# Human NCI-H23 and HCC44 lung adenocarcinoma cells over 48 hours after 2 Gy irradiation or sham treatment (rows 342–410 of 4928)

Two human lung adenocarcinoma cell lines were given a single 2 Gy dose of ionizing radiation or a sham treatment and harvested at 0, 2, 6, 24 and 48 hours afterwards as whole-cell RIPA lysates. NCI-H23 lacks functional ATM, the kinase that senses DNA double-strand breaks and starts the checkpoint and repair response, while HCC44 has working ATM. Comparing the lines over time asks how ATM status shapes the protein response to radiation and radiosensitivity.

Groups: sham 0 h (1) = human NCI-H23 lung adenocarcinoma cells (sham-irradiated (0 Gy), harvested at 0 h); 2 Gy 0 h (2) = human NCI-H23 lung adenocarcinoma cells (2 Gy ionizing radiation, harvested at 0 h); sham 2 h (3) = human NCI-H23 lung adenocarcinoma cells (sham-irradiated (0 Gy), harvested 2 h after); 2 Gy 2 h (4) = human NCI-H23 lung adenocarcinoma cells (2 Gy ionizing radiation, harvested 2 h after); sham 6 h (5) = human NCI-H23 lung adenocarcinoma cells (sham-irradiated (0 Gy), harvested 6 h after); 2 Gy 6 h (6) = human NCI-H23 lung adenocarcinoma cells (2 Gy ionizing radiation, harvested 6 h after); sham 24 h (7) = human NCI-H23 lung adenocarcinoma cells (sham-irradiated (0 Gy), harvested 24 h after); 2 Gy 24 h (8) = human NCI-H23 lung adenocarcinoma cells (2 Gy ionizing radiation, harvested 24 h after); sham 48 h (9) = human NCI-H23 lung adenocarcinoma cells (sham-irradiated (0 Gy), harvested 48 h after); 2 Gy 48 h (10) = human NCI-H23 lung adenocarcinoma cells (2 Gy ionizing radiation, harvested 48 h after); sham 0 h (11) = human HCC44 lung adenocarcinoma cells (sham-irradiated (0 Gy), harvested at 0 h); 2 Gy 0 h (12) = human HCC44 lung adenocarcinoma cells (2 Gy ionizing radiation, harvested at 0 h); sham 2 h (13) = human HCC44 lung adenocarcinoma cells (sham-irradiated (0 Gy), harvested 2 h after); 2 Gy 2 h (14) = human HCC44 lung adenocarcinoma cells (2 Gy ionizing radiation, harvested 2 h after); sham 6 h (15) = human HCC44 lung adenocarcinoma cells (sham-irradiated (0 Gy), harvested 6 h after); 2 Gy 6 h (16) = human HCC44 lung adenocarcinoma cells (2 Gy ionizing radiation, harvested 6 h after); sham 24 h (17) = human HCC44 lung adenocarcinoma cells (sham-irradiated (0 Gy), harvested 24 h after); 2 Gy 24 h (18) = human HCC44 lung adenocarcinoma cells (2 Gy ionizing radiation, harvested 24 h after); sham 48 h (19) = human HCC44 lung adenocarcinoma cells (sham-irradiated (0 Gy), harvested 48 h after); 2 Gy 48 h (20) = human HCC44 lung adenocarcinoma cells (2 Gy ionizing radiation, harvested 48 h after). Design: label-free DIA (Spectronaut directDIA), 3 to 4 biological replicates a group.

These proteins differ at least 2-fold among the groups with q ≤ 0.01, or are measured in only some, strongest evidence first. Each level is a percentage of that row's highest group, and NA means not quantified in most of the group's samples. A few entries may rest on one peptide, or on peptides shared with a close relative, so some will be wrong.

gene	protein_name	sham 0 h (1)	2 Gy 0 h (2)	sham 2 h (3)	2 Gy 2 h (4)	sham 6 h (5)	2 Gy 6 h (6)	sham 24 h (7)	2 Gy 24 h (8)	sham 48 h (9)	2 Gy 48 h (10)	sham 0 h (11)	2 Gy 0 h (12)	sham 2 h (13)	2 Gy 2 h (14)	sham 6 h (15)	2 Gy 6 h (16)	sham 24 h (17)	2 Gy 24 h (18)	sham 48 h (19)	2 Gy 48 h (20)
B4GALT1	Beta-1,4-galactosyltransferase 1	27	27	20	25	26	23	20	21	15	16	100	91	82	82	82	83	69	77	72	73
SPATS2L	SPATS2-like protein	19	18	21	25	21	20	18	21	21	20	91	94	100	78	84	96	67	71	48	56
NHERF2	Na(+)/H(+) exchange regulatory cofactor NHE-RF2	21	24	18	19	20	19	19	17	16	20	94	98	75	84	89	82	78	89	100	83
AHNAK2	Protein AHNAK2	88	100	92	75	92	86	85	75	85	86	23	22	21	23	23	23	18	20	14	15
SORT1	Sortilin	17	18	14	21	13	14	22	20	21	17	82	79	65	60	57	59	87	86	100	99
DNAJB12	DnaJ homolog subfamily B member 12	39	37	37	33	36	30	27	26	21	20	98	100	85	88	93	89	75	84	82	83
GALNT7	N-acetylgalactosaminyltransferase 7	25	23	16	18	20	19	17	18	17	15	83	74	72	69	72	79	75	77	80	100
EPB41L2	Erythrocyte membrane protein band 4.1 like 2	19	21	16	18	19	17	16	17	20	19	95	100	70	83	84	88	80	92	86	91
SELENOS	Selenoprotein S	26	27	29	24	23	22	21	18	15	18	100	96	82	85	95	92	62	64	59	49
CPD	Carboxypeptidase D	18	21	17	14	17	17	20	19	19	20	66	69	48	55	61	57	76	72	100	81
KLHDC4	Kelch domain-containing protein 4	8	7	12	11	11	10	8	7	12	10	53	45	100	67	63	73	78	50	51	58
UGDH	UDP-glucose 6-dehydrogenase	11	10	16	18	13	17	16	19	23	25	64	67	74	50	71	68	100	49	59	43
SEC14L1	SEC14-like protein 1	11	13	12	10	16	12	14	14	13	10	70	79	75	61	65	68	77	76	89	100
TNS4	Tensin-4	NA	12	24	18	4	NA	13	28	NA	26	86	95	100	99	100	84	75	97	81	96
PIEZO1	Piezo-type mechanosensitive ion channel component 1	19	22	18	19	21	19	18	19	20	18	85	85	75	78	79	84	81	86	98	100
GLB1	Beta-galactosidase	21	24	16	16	19	17	15	16	21	18	81	86	66	68	80	74	75	80	91	100
DGAT1	Diacylglycerol O-acyltransferase 1	93	94	71	81	84	80	76	80	100	84	22	14	28	24	21	25	17	19	15	22
LHFPL2	LHFPL tetraspan subfamily member 2 protein	14	15	14	11	13	13	14	12	12	16	61	70	50	57	67	68	69	74	100	71
GSS	Glutathione synthetase	48	50	75	62	58	80	85	86	100	100	13	15	11	10	13	13	18	10	16	12
RAB6B	RAB6B, member RAS oncogene family	100	96	78	95	92	98	79	98	95	97	12	7	8	8	8	11	10	13	11	15
CD70	CD70 antigen	19	24	16	17	18	15	14	13	13	13	49	57	43	45	53	48	63	62	100	87
MYLK	Myosin light chain kinase, smooth muscle	17	16	12	14	11	13	19	19	13	16	75	66	63	61	75	66	54	70	100	96
BAIAP2L1	BAR/IMD domain-containing adapter protein 2-like 1	92	100	81	86	93	88	82	77	61	64	20	21	21	22	19	20	19	21	18	20
FLNC	Filamin-C	10	9	11	15	10	14	17	11	11	19	75	95	88	63	72	82	100	83	82	65
GLO1	Lactoylglutathione lyase	49	51	76	62	53	72	74	82	100	100	12	10	11	12	13	13	21	13	18	13
RASA3	Ras GTPase-activating protein 3	16	16	13	17	18	13	16	16	16	16	100	94	91	84	88	97	66	78	57	75
DARS2	Aspartate--tRNA ligase, mitochondrial	25	23	16	21	21	18	19	19	17	16	88	86	68	75	73	78	69	81	84	100
AP2A1	AP-2 complex subunit alpha-1	22	22	18	22	22	20	20	21	19	18	96	100	86	87	97	94	74	96	77	82
ENTPD6	Ectonucleoside triphosphate diphosphohydrolase 6	19	19	14	21	19	22	18	12	19	17	100	98	77	78	70	80	61	59	65	70
MPP7	MAGUK p55 subfamily member 7	47	79	43	58	76	50	74	68	100	72	11	NA	11	24	11	NA	8	NA	NA	11
LRATD2	Protein LRATD2	73	77	68	69	71	79	86	88	89	100	NA	NA	14	15	7	7	13	16	14	14
HPDL	4-hydroxyphenylpyruvate dioxygenase-like protein	29	27	20	28	28	23	21	22	18	17	77	87	79	89	84	80	82	93	93	100
LIPA	Lysosomal acid lipase/cholesteryl ester hydrolase	28	33	24	23	25	24	21	22	18	19	69	74	59	58	66	69	82	83	95	100
CXADR	Coxsackievirus and adenovirus receptor	76	100	85	67	79	78	82	72	67	77	15	13	11	15	15	14	17	18	30	24
BRD7	Bromodomain-containing protein 7	92	88	100	76	86	87	87	91	82	84	24	33	9	18	19	9	14	25	13	12
GDPD1	Lysophospholipase D GDPD1	74	75	59	64	68	57	59	67	100	84	15	16	14	13	12	14	15	13	23	23
TNFRSF10D	Tumor necrosis factor receptor superfamily member 10D	87	100	89	70	86	82	82	78	96	99	13	12	12	14	13	12	15	11	16	16
PDLIM7	PDZ and LIM domain protein 7	23	22	20	23	22	20	22	19	18	18	91	88	100	91	83	86	61	78	46	51
SEC24D	Protein transport protein Sec24D	18	17	24	24	22	24	24	25	28	29	60	66	100	82	79	84	70	76	69	76
RASSF8	Ras association domain-containing protein 8	80	89	88	82	77	93	100	99	71	75	12	6	12	10	10	7	13	11	10	12
TLCD1	TLC domain-containing protein 1	88	100	73	70	82	73	67	67	64	78	19	15	24	33	18	26	23	24	19	26
CTH	Cystathionine gamma-lyase	21	25	31	21	21	32	31	37	72	100	4	NA	8	8	7	7	12	7	14	8
COL6A2	Collagen alpha-2(VI) chain	5	5	4	7	5	5	6	5	4	8	100	87	70	77	73	75	51	52	66	59
ARHGEF11	Rho guanine nucleotide exchange factor 11	79	81	84	89	79	89	91	99	100	90	NA	6	15	12	13	12	14	15	16	15
IFI35	Interferon-induced 35 kDa protein	22	21	26	32	18	28	27	31	28	25	76	76	74	61	84	76	96	79	100	92
TRAM1	Translocating chain-associated membrane protein 1	22	22	16	19	21	16	16	18	18	17	94	92	90	85	82	89	81	94	89	100
ANKRD50	Ankyrin repeat domain-containing protein 50	75	75	73	81	85	79	85	84	100	94	19	21	25	26	23	22	21	20	16	18
ZNF503	Zinc finger protein 503	11	13	17	19	14	13	10	16	9	17	55	60	81	70	76	79	100	63	71	56
DPF2	Zinc finger protein ubi-d4	100	89	77	55	70	77	83	72	62	62	25	31	14	17	21	16	14	21	14	12
F2RL1	Proteinase-activated receptor 2	84	98	64	82	78	80	84	89	100	98	17	14	17	28	17	19	11	14	7	9
NEGR1	Neuronal growth regulator 1	NA	9	12	16	15	NA	7	NA	8	14	66	73	57	74	71	64	66	71	100	73
ALKBH2	DNA oxidative demethylase ALKBH2	91	80	100	89	91	79	99	93	74	78	18	25	15	17	17	13	13	18	19	18
ETNK1	Ethanolamine kinase 1	86	78	75	77	66	88	84	100	93	97	18	12	15	15	11	19	20	14	13	16
TMEM131L	Transmembrane protein 131-like	24	21	12	24	21	14	16	19	16	21	100	94	83	86	83	96	79	82	78	93
ADAMTS12	A disintegrin and metalloproteinase with thrombospondin motifs 12	50	73	72	73	51	56	56	85	82	100	13	3	19	12	9	16	18	12	19	19
POLE	DNA polymerase epsilon catalytic subunit A	71	66	86	95	93	98	99	100	87	79	19	15	27	18	22	20	22	19	18	19
RPS6KA4	Ribosomal protein S6 kinase alpha-4	15	14	18	23	19	19	15	18	15	18	79	70	97	90	84	100	72	68	59	65
EEF1A2	Elongation factor 1-alpha 2	74	78	85	79	84	83	75	86	86	100	19	27	13	24	16	18	11	11	18	13
FAH	Fumarylacetoacetase	10	11	15	14	11	16	20	17	21	21	51	50	43	34	60	47	100	56	81	60
GPX4	Phospholipid hydroperoxide glutathione peroxidase GPX4	67	79	72	59	77	68	76	73	85	100	22	17	19	21	20	23	21	21	17	15
ANKRD33B	Ankyrin repeat domain-containing protein 33B	1	20	NA	20	10	7	8	6	NA	NA	12	42	25	33	36	38	82	86	100	100
ULBP3	UL16-binding protein 3	10	14	20	22	14	18	19	18	13	24	100	85	79	90	92	96	81	79	65	66
ERCC6	Chimeric ERCC6-PGBD3 protein	76	75	100	83	89	90	93	90	100	99	24	17	26	34	20	27	21	21	15	17
CREG1	Protein CREG1	23	30	20	27	24	23	19	15	12	18	87	94	79	74	94	88	79	83	100	94
THAP12	52 kDa repressor of the inhibitor of the protein kinase	74	67	77	70	84	79	75	86	100	97	19	21	27	27	24	25	31	27	30	29
GPAT3	Glycerol-3-phosphate acyltransferase 3	24	24	18	20	22	19	17	18	27	24	100	92	89	88	87	92	74	82	65	83
FLNB	Filamin-B	16	17	21	21	19	21	21	22	25	28	65	64	98	77	80	82	100	77	100	89
SMTN	Smoothelin	16	16	20	18	20	19	17	22	15	22	85	92	82	82	78	100	30	44	37	32
NDUFA4	Cytochrome c oxidase subunit NDUFA4	27	29	21	25	33	24	22	22	15	14	65	57	55	60	72	72	66	73	96	100